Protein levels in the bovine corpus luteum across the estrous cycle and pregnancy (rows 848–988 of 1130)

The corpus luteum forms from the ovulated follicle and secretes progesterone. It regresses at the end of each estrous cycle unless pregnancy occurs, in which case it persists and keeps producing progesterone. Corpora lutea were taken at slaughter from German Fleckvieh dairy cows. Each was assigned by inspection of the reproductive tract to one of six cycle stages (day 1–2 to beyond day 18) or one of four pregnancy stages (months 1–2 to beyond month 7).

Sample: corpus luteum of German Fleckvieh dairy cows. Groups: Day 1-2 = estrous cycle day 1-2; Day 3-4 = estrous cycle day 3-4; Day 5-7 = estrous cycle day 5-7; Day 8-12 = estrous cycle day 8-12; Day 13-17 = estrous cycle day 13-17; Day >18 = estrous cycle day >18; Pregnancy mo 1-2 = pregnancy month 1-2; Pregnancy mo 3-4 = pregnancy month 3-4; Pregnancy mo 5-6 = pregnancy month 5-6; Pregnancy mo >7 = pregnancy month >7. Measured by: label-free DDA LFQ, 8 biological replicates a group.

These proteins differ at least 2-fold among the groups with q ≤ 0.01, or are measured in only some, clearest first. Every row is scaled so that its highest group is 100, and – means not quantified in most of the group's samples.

| gene | protein name | Day 1-2 | Day 3-4 | Day 5-7 | Day 8-12 | Day 13-17 | Day >18 | Pregnancy mo 1-2 | Pregnancy mo 3-4 | Pregnancy mo 5-6 | Pregnancy mo >7 |
| --- | --- | --- | --- | --- | --- | --- | --- | --- | --- | --- | --- |
| TRIM28 | Tripartite motif containing 28 | 93 | 99 | 100 | 47 | 56 | 80 | 42 | 48 | – | – |
| PFN2 | Profilin-2 | – | 34 | – | 61 | 71 | – | 71 | 100 | 71 | 86 |
| G3BP2 | G3BP stress granule assembly factor 2 | 100 | 60 | 64 | 45 | 46 | – | 38 | 34 | – | – |
| A0A3Q1LPG0 | Ig-like domain-containing protein | 95 | 100 | 82 | 48 | 36 | 49 | 39 | 44 | 65 | 38 |
| GM2A | Ganglioside GM2 activator | – | – | – | 28 | – | 100 | 23 | 21 | – | – |
| FKBP4 | peptidylprolyl isomerase | 97 | 100 | 76 | 70 | 70 | 45 | 60 | 65 | 69 | 74 |
| ATP6V1B2 | V-type proton ATPase subunit B, brain isoform | 45 | 52 | 55 | 61 | 47 | 81 | 53 | 56 | 88 | 100 |
| CAPNS1 | Calpain small subunit 1 | 32 | 30 | 33 | 30 | 37 | 100 | 49 | 65 | 50 | 49 |
| EIF4B | Eukaryotic translation initiation factor 4B | 91 | 100 | 83 | 69 | 90 | 62 | 65 | 61 | 44 | 52 |
| ARPC3 | Actin-related protein 2/3 complex subunit 3 | 67 | 67 | 63 | 54 | 42 | 100 | 44 | 43 | 50 | 47 |
| S100A10 | Protein S100-A10 | 100 | 72 | 91 | 48 | 65 | 78 | 60 | 69 | 64 | 62 |
| SYNCRIP | Synaptotagmin binding cytoplasmic RNA interacting protein | 87 | 79 | 100 | 70 | 84 | 64 | 77 | 69 | 47 | 45 |
| CDC42 | Cell division control protein 42 homolog | 82 | 76 | 80 | 63 | 43 | 89 | 63 | 68 | 100 | 97 |
| EIF2S2 | Eukaryotic translation initiation factor 2 subunit 2 | 100 | 78 | 72 | 76 | 92 | 71 | 75 | 75 | 33 | 43 |
| CSTB | Cystatin-B | – | – | – | 16 | 26 | 100 | – | 19 | – | – |
| MTX2 | Metaxin 2 | 38 | – | – | 56 | 49 | – | 78 | 100 | 54 | 57 |
| WARS1 | Tryptophan--tRNA ligase, cytoplasmic | 49 | 61 | 52 | 66 | 56 | 75 | 50 | 66 | 100 | 82 |
| GNAI3 | Guanine nucleotide-binding protein G(i) subunit alpha-3 | 100 | 85 | 75 | 43 | – | 68 | 50 | 51 | 89 | 75 |
| MLEC | MLEC protein | 97 | 71 | 75 | 62 | 45 | 68 | 67 | 68 | 100 | 97 |
| PFDN1 | Prefoldin subunit 1 | 67 | 75 | 63 | 72 | 100 | 60 | 59 | 56 | 43 | 48 |
| SNRNP70 | U1 small nuclear ribonucleoprotein 70 kDa | 100 | 78 | 59 | 43 | – | – | 50 | 49 | 44 | – |
| TIMM10 | Mitochondrial import inner membrane translocase subunit Tim10 | – | – | 29 | 65 | 100 | 64 | 89 | 88 | 51 | 61 |
| ARHGDIA | Rho GDP-dissociation inhibitor 1 | 59 | 63 | 56 | 51 | 52 | 100 | 46 | 44 | 45 | 50 |
| RAP1B | Ras-related protein Rap-1b | 69 | 61 | 49 | 47 | 38 | 100 | 50 | 57 | 69 | 88 |
| FLOT1 | Flotillin-1 | 49 | – | 59 | 58 | 64 | 55 | 66 | 76 | 92 | 100 |
| LIMA1 | LIM domain and actin binding 1 | 89 | 85 | 100 | 74 | 84 | 72 | 87 | 90 | 42 | 50 |
| NHERF1 | Na(+)/H(+) exchange regulatory cofactor NHE-RF1 | 43 | 44 | 49 | 61 | 66 | 27 | 68 | 67 | 61 | 100 |
| MARS1 | Methionine--tRNA ligase, cytoplasmic | 58 | 65 | 60 | 38 | – | 46 | 63 | 61 | 100 | 88 |
| NDRG3 | Protein NDRG3 | 100 | 72 | 68 | 64 | 60 | – | – | – | 41 | – |
| Q2KIT0 | Protein HP-20 homolog | 81 | 100 | 77 | 67 | 58 | 40 | 60 | 59 | 65 | 73 |
| HNRNPUL1 | Heteroous nuclear ribonucleoprotein U like 1 | 91 | 69 | 85 | 71 | 74 | 100 | 68 | 63 | 42 | 46 |
| TRA2B | Transformer-2 protein homolog beta | 100 | 52 | 58 | 48 | – | 51 | – | 32 | – | – |
| RPS24 | Small ribosomal subunit protein eS24 | 95 | 95 | 100 | 62 | 42 | – | 27 | 45 | 51 | 64 |
| TMEM254 | Transmembrane protein 254 | – | – | 40 | 53 | 40 | – | 68 | 75 | 100 | 54 |
| Ociad1 | OCIA domain-containing protein 1 | 67 | 51 | 47 | 42 | 46 | – | 79 | 94 | 55 | 100 |
| LASP1 | LIM and SH3 domain protein 1 | 52 | 57 | 52 | 73 | 98 | 100 | 68 | 67 | 44 | 50 |
| RPLP1 | Large ribosomal subunit protein P1 | 100 | 82 | 87 | 63 | 58 | 69 | 64 | 59 | 39 | – |
| CNN2 | Calponin-2 | 62 | 44 | 39 | 41 | 44 | 100 | 44 | 41 | 33 | – |
| ACTR3 | Actin-related protein 3 | 70 | 66 | 66 | 53 | 42 | 100 | 41 | 40 | 46 | 44 |
| TWF1 | Twinfilin-1 | 100 | 94 | 73 | 47 | 47 | – | – | – | – | – |
| NENF | Neudesin | 40 | 38 | 58 | 59 | 100 | 37 | 62 | 38 | 33 | 35 |
| CYRIB | CYFIP-related Rac1 interactor B | 46 | 40 | 43 | 45 | – | 100 | 38 | 44 | 52 | 48 |
| PRKCSH | Glucosidase 2 subunit beta | 50 | 47 | 49 | 70 | 100 | 44 | 71 | 65 | 55 | 53 |
| STT3A | Dolichyl-diphosphooligosaccharide--protein glycosyltransferase subunit STT3A | 100 | 93 | 80 | 44 | – | 82 | 50 | 44 | 58 | 48 |
| RPL26 | Large ribosomal subunit protein uL24 | 100 | 80 | 66 | 36 | 37 | – | – | – | 33 | – |
| EHD2 | EH-domain containing 2 | 78 | 68 | 56 | 37 | 33 | 73 | 61 | 100 | 50 | 41 |
| VKORC1 | Vitamin K epoxide reductase complex subunit 1 | 58 | – | 43 | – | – | – | 61 | – | 100 | 93 |
| FGG | Fibrinogen gamma-B chain | 73 | 100 | 73 | 44 | 46 | 22 | 40 | 43 | 34 | 65 |
| DDX3X | RNA helicase | 98 | 100 | 97 | 35 | 31 | 76 | 41 | 33 | – | – |
| PML | PML nuclear body scaffold | – | – | – | 32 | – | 31 | 55 | 77 | 100 | 47 |
| ACTR2 | Actin-related protein 2 | 66 | 67 | 64 | 54 | 39 | 100 | 45 | 42 | 45 | 46 |
| FAM136A | Protein FAM136A | – | – | 38 | 98 | 100 | – | 74 | 82 | 60 | 63 |
| CYB5A | Cytochrome b5 | 100 | 73 | 61 | 57 | 48 | 43 | 46 | 43 | 79 | 59 |
| NDUFA13 | NADH dehydrogenase [ubiquinone] 1 alpha subcomplex subunit 13 | 54 | 40 | 66 | 69 | 54 | 75 | 100 | 93 | 56 | – |
| CRIP2 | Cysteine-rich protein 2 | 55 | 50 | 50 | 64 | 89 | 42 | 89 | 100 | 49 | 52 |
| XDH | Xanthine dehydrogenase/oxidase | – | – | 51 | 48 | 45 | 70 | 63 | 100 | 96 | 68 |
| AHCY | Adenosylhomocysteinase | 56 | 50 | 44 | 62 | 52 | 87 | 56 | 65 | 100 | 95 |
| RPL14 | Large ribosomal subunit protein eL14 | 81 | 100 | 89 | – | – | 83 | 44 | – | 75 | 87 |
| NES | Nestin | 100 | 87 | 73 | 43 | 47 | 46 | 70 | 65 | 88 | 77 |
| KHSRP | KH-type splicing regulatory protein | 100 | 84 | 84 | 76 | 99 | 91 | 62 | 55 | 50 | 48 |
| ACTN4 | Alpha-actinin-4 | 59 | 46 | 55 | 47 | 41 | 100 | 47 | 51 | 52 | 56 |
| CRKL | CRK like proto-onco, adaptor protein | 46 | 49 | 52 | 72 | 100 | 78 | 83 | 66 | 49 | 52 |
| CAST | Calpastatin | 44 | 49 | 45 | 60 | 100 | 43 | 66 | 69 | 61 | 60 |
| CPNE1 | Copine-1 | 64 | 54 | 52 | 48 | – | 100 | 52 | – | 57 | 35 |
| CRK | Adapter molecule crk | 47 | 50 | 56 | 67 | 100 | 64 | 78 | 69 | 49 | 56 |
| GCLC | Glutamate--cysteine ligase | 62 | 55 | – | – | – | – | 47 | 50 | 100 | 95 |
| FLOT2 | Flotillin-2 | – | – | 48 | 64 | – | – | 83 | 88 | 100 | 99 |
| LRP1 | LDL receptor related protein 1 | 82 | 66 | 64 | 50 | 56 | 100 | 50 | 57 | 52 | 56 |
| SLC3A2 | Solute carrier family 3 member 2 | 41 | – | – | – | – | 100 | – | – | – | – |
| TNKS1BP1 | Tankyrase 1 binding protein 1 | 41 | 33 | 49 | 50 | 100 | 62 | 51 | 56 | 30 | 29 |
| LPP | LIM domain containing preferred translocation partner in lipoma | 52 | 55 | 49 | 66 | 100 | 81 | 77 | 93 | 69 | 75 |
| TMED10 | Transmembrane emp24 domain-containing protein 10 | 89 | 69 | 88 | 63 | 48 | 74 | 70 | 75 | 100 | 92 |
| GMPPB | Mannose-1-phosphate guanylyltransferase catalytic subunit beta | 57 | 76 | 62 | 47 | 60 | 75 | 59 | 53 | 100 | 97 |
| NDUFS2 | NADH dehydrogenase [ubiquinone] iron-sulfur protein 2, mitochondrial | 53 | 44 | 53 | 68 | 59 | 51 | 100 | 93 | 47 | 49 |
| PDCD5 | Programmed cell death protein 5 | 58 | 71 | 72 | 74 | 100 | 58 | 65 | 55 | 48 | 50 |
| MT2A | Metallothionein-2 | – | 100 | 48 | – | – | – | – | – | – | – |
| MESD | LRP chaperone MESD | 36 | 39 | 35 | 56 | 100 | 40 | 54 | 52 | 35 | 41 |
| TNN | Tenascin N | 100 | 33 | 43 | 44 | 20 | 49 | – | – | – | – |
| AP3B1 | AP-3 complex subunit beta-1 | 44 | 34 | 43 | 41 | – | – | 100 | 83 | 80 | 33 |
| CRELD2 | Protein disulfide isomerase CRELD2 | 100 | 85 | 60 | 60 | 90 | 85 | 61 | 41 | 37 | 41 |
| VWF | von Willebrand factor | 90 | 58 | 100 | 23 | 40 | 37 | – | – | – | – |
| OTUB1 | Ubiquitin thioesterase | 94 | 100 | 71 | 73 | 52 | 74 | 47 | 48 | 71 | 66 |
| NDRG1 | Protein NDRG1 | 58 | 47 | 25 | 29 | 28 | 100 | 23 | 40 | 36 | 30 |
| NDUFA5 | NADH dehydrogenase [ubiquinone] 1 alpha subcomplex subunit 5 | – | – | – | 86 | 100 | 94 | 94 | 88 | 44 | – |
| ARPC2 | Actin-related protein 2/3 complex subunit 2 | 71 | 62 | 55 | 52 | 46 | 100 | 46 | 41 | 48 | 48 |
| SF3B2 | Splicing factor 3b subunit 2 | 100 | 65 | 79 | 61 | 69 | 77 | 55 | 55 | 36 | – |
| STIP1 | Stress-induced-phosphoprotein 1 | 58 | 65 | 72 | 73 | 100 | 49 | 64 | 57 | 51 | 49 |
| DDAH2 | Putative hydrolase DDAH2 | 42 | 36 | 26 | 40 | 46 | 72 | 53 | 74 | 93 | 100 |
| XPO1 | Exportin 1 | 100 | 78 | 78 | 64 | 59 | 79 | 42 | 41 | 67 | 58 |
| LSP1 | Lymphocyte-specific protein 1 | – | – | – | 26 | 32 | 100 | – | – | – | – |
| TBCA | Tubulin-specific chaperone A | 50 | 57 | 61 | 59 | 100 | 36 | 54 | 49 | 51 | 44 |
| CLU | Clusterin | 73 | 100 | 84 | 43 | 44 | 95 | 57 | 44 | 65 | 60 |
| CZIB | CXXC motif containing zinc binding protein | 51 | 56 | 52 | 78 | 100 | 50 | 71 | 66 | 61 | 55 |
| AIF1L | Allograft inflammatory factor 1 like | – | 38 | 36 | 100 | 94 | – | 77 | 81 | 72 | 84 |
| EZR | Ezrin | 65 | 100 | 76 | 74 | 63 | 34 | 66 | 79 | 60 | 63 |
| CTNNB1 | Catenin beta-1 | 100 | 56 | 48 | 26 | – | – | – | – | 29 | – |
| HSDL2 | Hydroxysteroid dehydrogenase-like protein 2 | – | – | – | 35 | – | – | 44 | 55 | 88 | 100 |
| GARS1 | Glycine--tRNA ligase | 83 | 99 | 100 | 74 | 55 | 81 | 44 | 38 | 61 | 55 |
| LAMA1 | Laminin subunit alpha 1 | 100 | 35 | 25 | – | – | – | – | – | – | – |
| TARS1 | Threonine--tRNA ligase 1, cytoplasmic | 61 | 59 | 55 | 51 | 31 | 100 | 41 | 46 | 50 | 44 |
| RNASE4 | Ribonuclease 4 | 35 | 53 | 39 | 65 | 80 | 64 | 67 | 57 | 57 | 100 |
| PDCD6IP | Programmed cell death 6 interacting protein | 76 | 64 | 72 | 56 | 46 | 100 | 36 | 50 | 95 | 96 |
| RPN2 | Dolichyl-diphosphooligosaccharide--protein glycosyltransferase subunit 2 | 90 | 74 | 82 | 64 | 45 | 63 | 74 | 81 | 100 | 95 |
| UBE2D3 | Ubiquitin-conjugating enzyme E2 D3 | 83 | 100 | 83 | 60 | 53 | 65 | 65 | – | 47 | – |
| PTGR1 | Prostaglandin reductase 1 | 48 | 41 | 42 | 67 | 48 | 76 | 51 | 43 | 100 | 82 |
| MCFD2 | Multiple coagulation factor deficiency 2, ER cargo receptor complex subunit | – | – | 42 | 89 | 100 | – | 77 | 78 | 54 | 60 |
| UBAP2L | UBAP2L protein | 99 | 100 | 95 | 88 | 98 | – | 74 | 47 | 44 | 43 |
| PSMB5 | Proteasome subunit beta type-5 | 78 | 100 | 87 | 57 | 60 | – | 59 | 49 | 42 | 75 |
| EIF1 | Eukaryotic translation initiation factor 1 | 100 | 98 | 90 | 63 | 77 | 46 | 62 | 43 | – | – |
| CIP29 | Cytokine induced protein 29 kDa | 94 | 87 | 80 | 80 | 97 | 100 | 78 | 70 | 59 | 47 |
| PFDN2 | Prefoldin subunit 2 | 68 | 76 | 73 | 81 | 100 | 55 | 67 | 58 | 49 | 56 |
| BDH2 | Dehydrogenase/reductase SDR family member 6 | 44 | 36 | 40 | 55 | 65 | 72 | 58 | 70 | 100 | 84 |
| STX6 | Syntaxin 6 | – | 51 | – | 57 | 44 | – | 60 | 64 | 100 | 65 |
| SERPINB1 | Leukocyte elastase inhibitor | – | 38 | 37 | 39 | 26 | 100 | 40 | 33 | 49 | 53 |
| SNX1 | Sorting nexin-1 | 49 | 62 | 67 | 85 | 94 | 54 | 100 | 96 | 69 | 71 |
| HNRNPH3 | Heteroous nuclear ribonucleoprotein H3 | 94 | 63 | 58 | 68 | 77 | 100 | 68 | 77 | 61 | 46 |
| ATP2B4 | Plasma membrane calcium-transporting ATPase 4 | 61 | 41 | – | – | – | – | – | 62 | 91 | 100 |
| SYPL1 | Synaptophysin like 1 | 41 | – | – | 48 | – | 68 | 51 | 64 | 91 | 100 |
| C4A | Complement component 4A | 73 | 74 | 100 | 49 | – | – | 48 | 41 | 54 | 36 |
| RPN1 | Dolichyl-diphosphooligosaccharide--protein glycosyltransferase subunit 1 | 85 | 78 | 88 | 71 | 49 | 67 | 75 | 82 | 100 | 97 |
| FKBP2 | Peptidyl-prolyl cis-trans isomerase FKBP2 | 62 | 53 | 65 | 88 | 100 | 58 | 93 | 78 | 48 | 51 |
| RPL15 | Large ribosomal subunit protein eL15 | 64 | 100 | 55 | 38 | – | 33 | 33 | 38 | 41 | 43 |
| SCFD1 | Sec1 family domain containing 1 | 84 | 68 | 80 | 67 | 41 | 66 | 84 | 81 | 100 | 81 |
| LXN | Latexin | 51 | 46 | 55 | 55 | 54 | 100 | 43 | 49 | – | – |
| CRABP2 | Cellular retinoic acid-binding protein 2 | 68 | 100 | 62 | 39 | 25 | 43 | 31 | 28 | 46 | 46 |
| GMPR2 | GMP reductase 2 | – | – | – | 50 | 49 | – | 74 | 96 | 100 | 93 |
| NDUFS8 | NADH dehydrogenase [ubiquinone] iron-sulfur protein 8, mitochondrial | 56 | 41 | 56 | 73 | 58 | 55 | 100 | 89 | 57 | 60 |
| JPT2 | Hematological and neurological expressed 1-like | 49 | 57 | 38 | 57 | 100 | – | 45 | 41 | 36 | 36 |
| HNRNPUL2 | Heteroous nuclear ribonucleoprotein U like 2 | 100 | 61 | 70 | 59 | 60 | 71 | 62 | 66 | 40 | – |
| MYL9 | Myosin regulatory light polypeptide 9 | 74 | 27 | – | 37 | 42 | 100 | 35 | 53 | – | – |
| STAT3 | Signal transducer and activator of transcription 3 | 93 | 89 | 100 | 55 | 31 | 28 | 65 | 64 | 76 | 65 |
| SLC25A6 | ADP/ATP translocase 3 | 92 | 73 | 78 | 52 | 49 | 63 | 84 | 92 | 64 | 100 |
| BGN | Biglycan | – | – | 38 | 45 | 40 | 100 | 35 | 41 | 31 | 35 |
| ACADL | Long-chain specific acyl-CoA dehydrogenase, mitochondrial | – | – | – | 27 | 53 | – | 50 | 43 | 28 | 100 |
| FARSB | Phenylalanine--tRNA ligase beta subunit | 100 | 85 | 96 | 64 | – | 62 | 89 | 81 | 57 | 48 |
| SEPTIN8 | Septin-8 | 63 | 49 | 56 | 80 | 74 | 96 | 88 | 100 | 63 | 65 |
| EIF2A | Eukaryotic translation initiation factor 2A | 100 | 72 | 71 | 33 | 40 | – | 44 | 37 | – | – |
| TUBA3 | Tubulin alpha-3 chain | 100 | 85 | 80 | 61 | 41 | 51 | 60 | 69 | 60 | 55 |
| EIF3J | Eukaryotic translation initiation factor 3 subunit J | 57 | 57 | 66 | 66 | 100 | 42 | 68 | 62 | 42 | 51 |
| PNPO | Pyridoxine-5'-phosphate oxidase | – | – | – | 53 | 83 | – | 85 | 100 | 87 | 88 |
| HMGB2 | High mobility group protein B2 | 83 | 69 | 69 | 89 | 80 | 100 | 59 | 46 | – | – |